# Serum amino acids and related metabolites in multiparous and primiparous Simmental dairy cows across a grain-feeding challenge

Early-lactation Simmental dairy cows, either first-calving (primiparous) or older (multiparous), were fed a moderate-grain diet and then switched to a high-grain diet, which raises the risk of rumen acidosis. Within each parity, half of the cows received feed with a mineral-based endotoxin binder, meant to trap bacterial lipopolysaccharide released in the gut, and the rest received the same feed without it. Serum was taken on several days spanning the two feeding phases and measured with a targeted LC-MS/MS kit for amino acids, biogenic amines and related compounds.

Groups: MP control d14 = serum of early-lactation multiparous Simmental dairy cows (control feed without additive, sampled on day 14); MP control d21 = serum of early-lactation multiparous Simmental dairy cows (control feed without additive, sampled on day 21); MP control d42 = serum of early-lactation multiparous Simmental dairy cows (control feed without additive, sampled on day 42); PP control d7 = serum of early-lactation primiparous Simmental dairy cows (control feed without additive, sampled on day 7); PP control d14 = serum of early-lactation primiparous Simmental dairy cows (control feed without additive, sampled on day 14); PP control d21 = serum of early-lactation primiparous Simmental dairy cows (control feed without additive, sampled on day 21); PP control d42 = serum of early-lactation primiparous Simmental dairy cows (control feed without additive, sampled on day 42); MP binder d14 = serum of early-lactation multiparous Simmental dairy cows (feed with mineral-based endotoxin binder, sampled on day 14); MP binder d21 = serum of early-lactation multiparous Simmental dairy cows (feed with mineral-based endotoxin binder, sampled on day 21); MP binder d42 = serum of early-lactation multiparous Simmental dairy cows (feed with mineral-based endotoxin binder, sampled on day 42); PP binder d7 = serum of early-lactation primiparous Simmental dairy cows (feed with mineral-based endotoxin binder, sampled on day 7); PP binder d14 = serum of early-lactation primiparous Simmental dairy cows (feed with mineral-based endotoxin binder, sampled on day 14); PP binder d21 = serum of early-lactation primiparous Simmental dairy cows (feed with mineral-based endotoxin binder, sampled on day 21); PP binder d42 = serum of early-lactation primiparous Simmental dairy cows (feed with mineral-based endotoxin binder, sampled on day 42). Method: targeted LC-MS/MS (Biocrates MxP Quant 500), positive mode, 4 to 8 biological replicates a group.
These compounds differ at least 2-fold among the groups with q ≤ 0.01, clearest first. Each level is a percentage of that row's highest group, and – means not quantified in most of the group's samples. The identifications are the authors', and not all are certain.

| compound | MP control d14 | MP control d21 | MP control d42 | PP control d7 | PP control d14 | PP control d21 | PP control d42 | MP binder d14 | MP binder d21 | MP binder d42 | PP binder d7 | PP binder d14 | PP binder d21 | PP binder d42 |
| --- | --- | --- | --- | --- | --- | --- | --- | --- | --- | --- | --- | --- | --- | --- |
| trans-4-Hydroxyproline | 51 | 46 | 42 | 64 | 77 | 54 | 56 | 50 | 41 | 46 | 100 | 81 | 64 | 66 |
| 4-Hydroxyproline | 62 | 55 | 46 | 95 | 100 | 73 | 77 | 63 | 58 | 53 | 99 | 95 | 79 | 79 |
| Prolinebetaine | 84 | 100 | 77 | 54 | 52 | 41 | 37 | 85 | 92 | 61 | 40 | 35 | 33 | 28 |
| 5-Aminovaleric acid | 48 | 63 | 41 | 30 | 29 | 57 | 33 | 55 | 100 | 52 | 41 | 31 | 65 | 55 |
| Betaine | 100 | 85 | 86 | 61 | 55 | 48 | 57 | 84 | 86 | 61 | 63 | 53 | 40 | 45 |
| Cystine | 75 | 81 | 100 | 55 | 59 | 80 | 94 | 73 | 77 | 100 | 44 | 59 | 82 | 82 |

Both hydroxyproline isomers tend to be highest in primiparous cows, which fits collagen turnover in animals that are still growing. Betaine and proline betaine, a plant-derived compound that reflects feed intake, are consistently higher in multiparous cows on every day sampled in both parities.